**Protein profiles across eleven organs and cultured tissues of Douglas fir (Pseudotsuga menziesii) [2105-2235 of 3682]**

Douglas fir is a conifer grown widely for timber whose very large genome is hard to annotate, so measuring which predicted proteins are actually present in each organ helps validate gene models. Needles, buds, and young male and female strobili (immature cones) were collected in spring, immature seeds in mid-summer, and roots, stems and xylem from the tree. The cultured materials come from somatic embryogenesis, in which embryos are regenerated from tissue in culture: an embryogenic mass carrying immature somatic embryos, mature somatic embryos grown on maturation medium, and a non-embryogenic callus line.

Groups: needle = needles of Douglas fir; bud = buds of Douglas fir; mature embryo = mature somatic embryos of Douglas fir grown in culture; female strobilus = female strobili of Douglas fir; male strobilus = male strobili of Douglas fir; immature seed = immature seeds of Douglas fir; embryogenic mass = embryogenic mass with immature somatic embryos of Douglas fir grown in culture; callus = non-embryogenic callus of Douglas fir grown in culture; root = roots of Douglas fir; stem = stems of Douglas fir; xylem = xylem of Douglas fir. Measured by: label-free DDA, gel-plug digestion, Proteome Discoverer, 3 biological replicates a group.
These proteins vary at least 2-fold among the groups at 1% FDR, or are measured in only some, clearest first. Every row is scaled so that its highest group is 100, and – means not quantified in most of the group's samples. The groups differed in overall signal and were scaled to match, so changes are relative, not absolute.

| Id | Description | needle | bud | mature embryo | female strobilus | male strobilus | immature seed | embryogenic mass | callus | root | stem | xylem |
| --- | --- | --- | --- | --- | --- | --- | --- | --- | --- | --- | --- | --- |
| PSME_00010325-RA | probable 3-hydroxyacyl-CoA dehydrogenase F54C8.1 | 15 | 7 | 74 | – | 34 | 100 | 52 | 87 | 60 | 25 | 23 |
| PSME_00023871-RA | GDSL esterase/lipase At5g03610 | 1 | 31 | – | 100 | 1 | – | – | – | – | – | – |
| PSME_00029654-RA | Calcium-dependent phosphotriesterase superfamily protein | – | 47 | – | 88 | 100 | – | – | – | 11 | 4 | 8 |
| PSME_00056043-RA | BAHD acyltransferase DCR | 41 | 11 | 32 | 15 | 100 | 49 | 31 | 13 | 7 | 21 | – |
| PSME_00052884-RA | EH domain-containing protein 1-like | 10 | 71 | 36 | 35 | 63 | – | 41 | 35 | 100 | 37 | 26 |
| PSME_00031733-RA | cinnamoyl-CoA reductase 1 | 23 | 18 | 43 | 18 | 16 | 56 | 21 | 33 | 21 | 30 | 100 |
| PSME_00018681-RA | NADH dehydrogenase | 88 | 68 | 38 | 47 | 73 | 46 | 15 | 63 | 85 | 100 | 76 |
| PSME_00031098-RA | cell division cycle protein 48 homolog | 62 | 54 | – | 100 | 71 | – | 12 | 7 | 19 | 35 | – |
| PSME_00025967-RA | calreticulin-like | 20 | 52 | 42 | 47 | 100 | 52 | 44 | 38 | 75 | 41 | 15 |
| PSME_00038713-RA | LOW QUALITY PROTEIN: serine/threonine-protein kinase ATR-like | 38 | – | 37 | 61 | 92 | 50 | 35 | 11 | 50 | 45 | 100 |
| PSME_00043085-RA | pathogenesis-related protein 5-like | 5 | 100 | – | 16 | 22 | – | 12 | – | – | 9 | – |
| PSME_00000034-RA | Plasma membrane | 27 | 40 | 70 | 27 | 35 | 6 | 49 | 20 | 100 | 37 | 22 |
| PSME_00008667-RA | peroxidase 72 | – | 13 | – | – | – | – | 10 | 2 | 100 | 45 | – |
| PSME_00031690-RA | transcription factor BTF3 homolog 4-like isoform X1 | 19 | 59 | 100 | 17 | 23 | 6 | 41 | 30 | 43 | 9 | – |
| PSME_00023200-RA | 17.6 kDa class I heat shock protein-like | 1 | – | 3 | – | 4 | 100 | – | – | 22 | – | – |
| PSME_00013813-RA | DNA-directed RNA polymerase V subunit 1 | – | 6 | 100 | – | 6 | – | – | 3 | – | – | – |
| PSME_00018109-RA | DEAD-box ATP-dependent RNA helicase 3, chloroplastic | 100 | 59 | 29 | 98 | 23 | – | 16 | 23 | 23 | 37 | – |
| PSME_00037338-RA | BAHD family acyltransferase, clade V | 13 | 41 | 77 | 67 | 50 | 100 | 58 | 34 | 83 | 48 | 36 |
| PSME_00021737-RA | Mercaptopyruvate sulfurtransferase 1 isoform 3 | 64 | 20 | 28 | 22 | 33 | – | 29 | 100 | 49 | 64 | 77 |
| PSME_00001906-RA | 2-oxoacid-dependent dioxygenase | 17 | 11 | 8 | 29 | 21 | – | 18 | 6 | 100 | 13 | 51 |
| PSME_00038982-RA | pyrophosphate-energized vacuolar membrane proton pump-like | 12 | 6 | 24 | 24 | 14 | 14 | 100 | 61 | 36 | 23 | 13 |
| PSME_00028685-RA | outer envelope pore protein 16-3, chloroplastic/mitochondrial | 7 | 15 | 17 | 14 | 18 | 36 | 88 | 100 | 33 | 41 | 30 |
| PSME_00002158-RA | DNA replication licensing factor MCM4 | 24 | 100 | 21 | 51 | 28 | – | 89 | 26 | 22 | 22 | – |
| PSME_00018174-RA | not_annotated | – | – | 100 | – | 31 | 15 | 58 | 65 | – | – | 8 |
| PSME_00046418-RA | Zinc-binding dehydrogenase family protein isoform 1 | – | – | – | 10 | – | 14 | – | – | – | 84 | 100 |
| PSME_00028178-RA | retinol dehydrogenase 12-like | 8 | 13 | 29 | 13 | 18 | 62 | 70 | 16 | 68 | 22 | 100 |
| PSME_00023538-RA |  | 8 | 32 | 18 | 8 | 63 | 100 | 57 | 27 | 31 | 26 | – |
| PSME_00015539-RA | probable N-acetyl-gamma-glutamyl-phosphate reductase, chloroplastic | 94 | 26 | 100 | 9 | 26 | 13 | 11 | 12 | 6 | 8 | – |
| PSME_00006227-RA | pectinesterase QRT1 | – | 7 | 17 | – | 100 | 85 | 11 | 6 | – | – | – |
| PSME_00006943-RA | caffeoyl-CoA O-methyltransferase 1 | – | 1 | – | 15 | 34 | – | – | 16 | 100 | 11 | 38 |
| PSME_00011156-RA | peroxisomal fatty acid beta-oxidation multifunctional protein MFP2 | 29 | 23 | 30 | 32 | 45 | 58 | 54 | 100 | 32 | 31 | 17 |
| PSME_00000191-RA | probable receptor-like protein kinase At5g15080 | 59 | 64 | 39 | 66 | 57 | 10 | 52 | 44 | 100 | 35 | 37 |
| PSME_00034983-RA | probable protein kinase At2g41970 | – | 34 | 20 | 36 | 43 | – | 38 | 38 | 100 | 10 | 35 |
| PSME_00044352-RA | dehydrin Rab18-like | – | 3 | – | 13 | 13 | 5 | 5 | 9 | 100 | 39 | – |
| PSME_00035206-RA | NAD-dependent epimerase/dehydratase family protein | 100 | 2 | – | 8 | – | – | – | – | – | 9 | – |
| PSME_00034936-RA | protein TRIGALACTOSYLDIACYLGLYCEROL 2, chloroplastic-like isoform X1 | 100 | 28 | 9 | 35 | 13 | – | 10 | 21 | 20 | 49 | – |
| PSME_00019001-RA | methionine aminopeptidase 2B-like | 7 | 100 | 75 | 74 | 86 | 73 | 92 | 40 | 42 | 12 | – |
| PSME_00048830-RA | 30S ribosomal protein S13, chloroplastic-like | 100 | 10 | – | 34 | – | – | – | – | – | 3 | – |
| PSME_00054456-RA | proline-, glutamic acid- and leucine-rich protein 1-like | 8 | 78 | 100 | 57 | 61 | 41 | 55 | 21 | 21 | 18 | – |
| PSME_00017326-RA | ATP-sulfurylase 3, chloroplastic | 25 | 11 | 27 | 11 | 12 | – | 47 | 19 | 100 | 5 | – |
| PSME_00009567-RA | dynamin-related protein 3A | 39 | 36 | 36 | 21 | 100 | 16 | 44 | 20 | 31 | 68 | 60 |
| PSME_00032338-RA | aldehyde dehydrogenase family 3 member H1-like | – | – | – | – | 22 | 100 | – | – | 4 | 7 | – |
| PSME_00031065-RA | UDP-glycosyltransferase 74F1-like | – | – | – | – | 6 | – | 22 | 27 | 100 | 17 | 21 |
| PSME_00057057-RA | serine carboxypeptidase-like enzyme | 15 | 7 | 100 | 8 | 23 | 38 | – | – | 4 | 14 | 19 |
| PSME_00014107-RA | chaperone protein ClpB3, chloroplastic | 100 | 13 | 20 | 17 | 17 | 27 | 18 | 24 | 10 | 47 | 19 |
| PSME_00001582-RA | succinyl-CoA ligase | 34 | 22 | 17 | 24 | 21 | 15 | 41 | 100 | 50 | 29 | 42 |
| PSME_00030818-RA | defensin Ec-AMP-D2-like | 9 | – | – | – | – | – | – | – | – | 100 | 8 |
| PSME_00035961-RA | serine/arginine-rich splicing factor RS41 isoform X2 | 31 | 4 | 18 | – | – | 100 | 22 | 12 | – | 20 | 3 |
| PSME_00036389-RA | RNA-binding protein FUS | – | 3 | 100 | – | 13 | – | 22 | 16 | 6 | – | – |
| PSME_00014556-RA | elongation factor 1-alpha isoform 1 | 5 | 14 | 100 | 10 | 6 | 27 | 42 | 38 | 11 | 13 | – |
| PSME_00001649-RA | vesicle-fusing ATPase-like isoform X1 | 83 | 75 | 35 | 52 | 100 | 49 | 70 | 48 | 83 | 46 | 13 |
| PSME_00003310-RA | ras-related protein Rab7 | 28 | 18 | 14 | 21 | 33 | 25 | 36 | 53 | 54 | 31 | 100 |
| PSME_00032798-RA | small nuclear ribonucleoprotein Sm D3-like | 22 | 100 | 76 | 48 | 53 | 31 | 35 | 48 | 49 | 41 | 15 |
| PSME_00047352-RA | peroxidase 27-like | – | 29 | 11 | 46 | 27 | – | – | – | 100 | 35 | 74 |
| PSME_00006327-RA | 3-dehydrosphinganine reductase TSC10A-like | 25 | 5 | – | 6 | 100 | 28 | – | 6 | – | 10 | – |
| PSME_00034134-RA | replication factor C subunit 2 isoform X2 | – | 52 | 72 | 5 | 4 | 66 | 22 | 100 | 33 | 20 | 14 |
| PSME_00037724-RA | malate dehydrogenase, chloroplastic | 51 | 47 | 35 | 36 | 100 | 15 | 18 | 74 | 87 | 14 | – |
| PSME_00011419-RA | 14-3-3-like protein GF14 iota | 10 | 9 | 72 | 23 | – | 75 | 100 | 34 | 15 | 20 | 9 |
| PSME_00014093-RA | alpha-galactosidase isoform X1 | 52 | 54 | 6 | 100 | 92 | – | – | 21 | 20 | 41 | 22 |
| PSME_00043465-RA | glucose-6-phosphate 1-dehydrogenase, chloroplastic-like isoform X2 | 75 | 31 | 52 | 60 | 67 | 100 | 28 | 10 | 30 | 29 | 10 |
| PSME_00041450-RA | UDP-glycosyltransferase 74F2-like | – | – | 54 | 27 | – | 100 | 42 | 7 | 61 | 11 | – |
| PSME_00038260-RA | probable linoleate 9S-lipoxygenase 5-like isoform X2 | 100 | – | 4 | – | – | – | – | – | – | – | 4 |
| PSME_00002092-RA | heat shock protein 83-like | 15 | 10 | 36 | – | 5 | 62 | 100 | 17 | 11 | – | – |
| PSME_00024729-RA | LOW QUALITY PROTEIN: serine carboxypeptidase 2-like | 100 | 28 | 6 | 20 | 25 | 29 | 9 | 11 | – | 88 | 86 |
| PSME_00019362-RA | ubiquitin carboxyl-terminal hydrolase isozyme L3 isoform X1 | 10 | 40 | 64 | 26 | 30 | 92 | 25 | 27 | 15 | 51 | 100 |
| PSME_00048225-RA | non-specific lipid-transfer protein-like | 56 | 26 | 21 | 40 | 100 | – | 69 | 5 | 100 | 43 | 39 |
| PSME_00043872-RA | LOW QUALITY PROTEIN: phospholipase A1-IIdelta | 8 | 31 | – | 17 | 12 | – | – | 47 | 100 | 34 | – |
| PSME_00004443-RA | UDP-N-acetylglucosamine diphosphorylase 1 | – | 5 | 19 | 6 | 12 | 5 | 32 | 6 | 14 | 11 | 100 |
| PSME_00018601-RA | 40S ribosomal protein S25-2-like | – | 100 | 34 | 83 | – | 29 | 21 | 3 | 14 | – | – |
| PSME_00043255-RA | probable polyamine oxidase 5 | 21 | – | 14 | 3 | 12 | 100 | 3 | 30 | 7 | – | 12 |
| PSME_00028017-RA | 2-alkenal reductase (NADP(+)-dependent)-like | 100 | 23 | 87 | – | 17 | – | 7 | 22 | 7 | 46 | – |
| PSME_00016527-RA | villin-3 | 95 | 23 | 18 | 72 | 68 | 33 | 46 | 38 | 100 | 39 | 42 |
| PSME_00028059-RA | dehydrogenase/reductase SDR family member 12-like | 100 | 3 | – | 7 | – | – | – | – | – | 34 | – |
| PSME_00002235-RA | RNA-binding protein Nova-1 isoform X2 | 18 | 100 | 57 | 57 | 49 | 26 | 75 | 55 | 47 | 23 | 26 |
| PSME_00056527-RA | enolase | 28 | 36 | 21 | 15 | 43 | 91 | 32 | 95 | 100 | 67 | 58 |
| PSME_00047444-RA | aminoacyl tRNA synthase complex-interacting multifunctional protein 1 | 100 | 49 | 22 | 43 | 48 | 20 | 23 | 36 | 3 | 70 | 62 |
| PSME_00050779-RA | protein SUPPRESSOR OF GENE SILENCING 3-like | 39 | 28 | 100 | 19 | 22 | 16 | 85 | 30 | 12 | 16 | – |
| PSME_00011841-RA | LOW QUALITY PROTEIN: triacylglycerol lipase 2-like | 12 | – | 4 | – | – | 5 | – | – | – | 22 | 100 |
| PSME_00051002-RA | 7-deoxyloganetin glucosyltransferase-like | 31 | 56 | 26 | 71 | 71 | – | 47 | 25 | 45 | 47 | 100 |
| PSME_00017025-RA | Non-specific phospholipase C6 | – | 18 | 100 | 8 | 17 | – | – | 91 | 20 | 54 | 12 |
| PSME_00006322-RA | imidazole glycerol phosphate synthase hisHF, chloroplastic isoform X1 | 11 | 21 | 48 | 13 | 12 | – | 38 | 100 | 18 | 30 | 40 |
| PSME_00035171-RA | probable UMP/CMP kinase 3 isoform X1 | 9 | 32 | 24 | 24 | 64 | 16 | 100 | 52 | 77 | 27 | 70 |
| PSME_00011378-RA | subtilisin-like protease isoform X1 | – | 41 | 28 | 86 | 45 | 76 | 21 | 7 | 98 | 100 | – |
| PSME_00001066-RA | protein transport protein SEC23 | 8 | 15 | 100 | 19 | 29 | – | 96 | 31 | 25 | 16 | – |
| PSME_00026618-RA | 6,7-dimethyl-8-ribityllumazine synthase | – | 11 | 36 | 4 | 5 | – | – | 100 | – | 12 | – |
| PSME_00045666-RA | primary amine oxidase-like | 100 | 5 | – | 9 | 8 | – | 7 | 36 | 11 | 22 | – |
| PSME_00046790-RA | serine decarboxylase-like | – | 34 | – | 100 | 11 | – | – | – | 6 | – | – |
| PSME_00041897-RA | Bifunctional aspartokinase/homoserine dehydrogenase | 24 | 32 | 20 | 71 | 23 | 27 | 100 | 32 | 12 | 16 | 14 |
| PSME_00012389-RA | phosphomannomutase-like isoform X2 | 7 | 18 | 18 | 28 | 64 | 68 | 69 | 25 | 100 | 11 | 8 |
| PSME_00045999-RA | epoxide hydrolase 4-like isoform X2 | 100 | 20 | 12 | 6 | 20 | – | 21 | 53 | 16 | 14 | 12 |
| PSME_00030153-RA | lysosomal beta glucosidase-like | 87 | 100 | 64 | 45 | 31 | 17 | 57 | 53 | 27 | 32 | 14 |
| PSME_00000658-RA | probable xyloglucan endotransglucosylase/hydrolase protein 8 | – | 5 | – | 30 | 14 | – | 100 | – | – | 45 | – |
| PSME_00056576-RA | hydroquinone glucosyltransferase-like | – | 5 | – | – | 11 | – | 100 | 93 | 65 | – | – |
| PSME_00002465-RA | acetylornithine deacetylase-like | 100 | 26 | 23 | 32 | 55 | 63 | 41 | 95 | 61 | 65 | 53 |
| PSME_00042573-RA | ras-related protein RABC1 | 36 | 5 | 14 | 18 | 11 | – | 100 | 84 | 8 | 46 | – |
| PSME_00000116-RA | YTH domain-containing family protein 1 isoform X1 | 38 | 14 | 20 | 12 | 21 | 70 | – | – | – | 40 | 100 |
| PSME_00026889-RA | heavy metal-associated isoprenylated plant protein 26-like | – | 73 | – | 77 | 100 | – | – | – | 9 | 54 | 20 |
| PSME_00036653-RA | ureidoglycolate hydrolase | 27 | 17 | 100 | 12 | 35 | 44 | 12 | 45 | 66 | 27 | 55 |
| PSME_00001915-RA | thiol protease aleurain-like | – | 42 | – | 4 | 100 | – | 83 | – | 19 | 10 | 33 |
| PSME_00009554-RA | protodermal factor 1-like | 100 | 42 | 24 | 39 | 13 | – | – | – | – | 11 | – |
| PSME_00030982-RA | probable acyl-CoA dehydrogenase IBR3 | 72 | – | 100 | 42 | – | 22 | 11 | 4 | 10 | 19 | – |
| PSME_00017172-RA | probable aldo-keto reductase 1 isoform X3 | 100 | 50 | 21 | 12 | 22 | 18 | 11 | 50 | 73 | 40 | 17 |
| PSME_00048112-RA | thylakoid lumenal 15 kDa protein 1, chloroplastic | 100 | 11 | – | 14 | 4 | – | – | – | – | 48 | – |
| PSME_00010871-RA | 2,3-bisphosphoglycerate-independent phosphoglycerate mutase, putative | 20 | 100 | 37 | 87 | 96 | 49 | 30 | 13 | 35 | 30 | 15 |
| PSME_00026026-RA | glutathione S-transferase U17-like isoform X2 | 36 | 11 | – | – | 3 | – | 67 | 27 | 100 | 44 | 34 |
| PSME_00018037-RA | Phosphoglycerate mutase family protein | 26 | 48 | 15 | 32 | 56 | – | 26 | 52 | 64 | 52 | 100 |
| PSME_00002343-RA | glycogen phosphorylase 1-like | – | 9 | 100 | 8 | 7 | 65 | 7 | 8 | – | 45 | – |
| PSME_00024376-RA | mitogen-activated protein kinase kinase 6 | 20 | 36 | 7 | 59 | 21 | 15 | 19 | 42 | 36 | 80 | 100 |
| PSME_00037609-RA | lipoamide acyltransferase component of branched-chain alpha-keto acid dehydrogenase complex, mitochondrial | 32 | 34 | 82 | 13 | 100 | 62 | 37 | 48 | 28 | 31 | 65 |
| PSME_00042722-RA | UPF0678 fatty acid-binding protein-like protein At1g79260 | 100 | 49 | 33 | 17 | 66 | – | 26 | 68 | 11 | 51 | 100 |
| PSME_00007671-RA | catalase isozyme 1-like | 15 | – | 3 | – | 6 | – | – | 100 | 11 | – | – |
| PSME_00039344-RA | UDP-glycosyltransferase 85A2-like | – | 8 | 5 | 100 | 6 | – | 2 | 4 | – | – | 6 |
| PSME_00055364-RA | DUF1262 family protein | 100 | – | – | – | 6 | – | – | – | 66 | – | – |
| PSME_00037977-RA | heat shock 22 kDa protein, mitochondrial isoform X1 | – | 7 | 29 | 5 | 13 | 80 | 7 | 5 | 93 | 28 | 100 |
| PSME_00006659-RA | heat shock 70 kDa protein 14-like | 29 | 14 | 60 | 27 | 65 | 6 | 26 | 7 | 26 | 100 | – |
| PSME_00023597-RA | U-box domain-containing protein 30 | 31 | – | 100 | – | – | – | 56 | 62 | 12 | 9 | – |
| PSME_00004838-RA | vacuolar ATP synthase subunit C, putative | 14 | 38 | 34 | 41 | 91 | 34 | 100 | 89 | 49 | 55 | 59 |
| PSME_00037713-RA | 40S ribosomal protein S15-like | 47 | 100 | 40 | 95 | 84 | 26 | 59 | 16 | 89 | 14 | – |
| PSME_00012408-RA | DNA-directed RNA polymerase I subunit rpa49 | – | 100 | 16 | 56 | – | – | 4 | – | 18 | – | – |
| PSME_00001540-RA | adenylosuccinate synthetase, chloroplastic-like | 42 | 36 | 41 | 35 | 20 | 37 | 57 | 100 | 26 | 25 | 34 |
| PSME_00000058-RA | chaperonin 60 subunit beta 2, chloroplastic isoform X2 | 100 | 55 | 47 | 45 | 30 | 49 | 34 | 50 | 27 | 26 | 18 |
| PSME_00042409-RA | 60S ribosomal protein L7-2 | 30 | 64 | 65 | 93 | 22 | 100 | 29 | – | 43 | 12 | 11 |
| PSME_00023734-RA | T-complex protein 1 subunit delta-like | 59 | 55 | 60 | 47 | 34 | 64 | 100 | 81 | 53 | 11 | 7 |
| PSME_00031570-RA | MLP-like protein 423 | 30 | 34 | 18 | 100 | 30 | 25 | 46 | 99 | 60 | 37 | 54 |
| PSME_00034449-RA | G2484-1 protein, putative isoform 1 | 10 | 39 | 34 | 13 | 12 | 18 | 13 | 45 | 13 | 22 | 100 |
| PSME_00021851-RA | loricrin | – | – | 73 | – | – | 4 | 100 | – | – | – | – |
| PSME_00035043-RA | hydroxyacyl-ACP Dehydrase | 11 | 13 | 18 | 15 | 100 | 39 | 12 | 16 | 14 | 11 | 9 |
| PSME_00007528-RA | universal stress protein A-like protein | 33 | 7 | 17 | 13 | 65 | 43 | 18 | 46 | 100 | 59 | 45 |
| PSME_00005887-RA | laccase-12 | 36 | – | – | – | – | 5 | 16 | – | 100 | – | 65 |
| PSME_00045480-RA | mannose-1-phosphate guanylyltransferase 1-like isoform X1 | – | 32 | 27 | 11 | 8 | 9 | 7 | 100 | 6 | 44 | 36 |
| PSME_00005262-RA | bifunctional UDP-glucose 4-epimerase and UDP-xylose 4-epimerase 1 isoform X2 | 32 | 17 | 58 | 17 | 100 | 17 | 35 | 65 | 29 | 28 | 42 |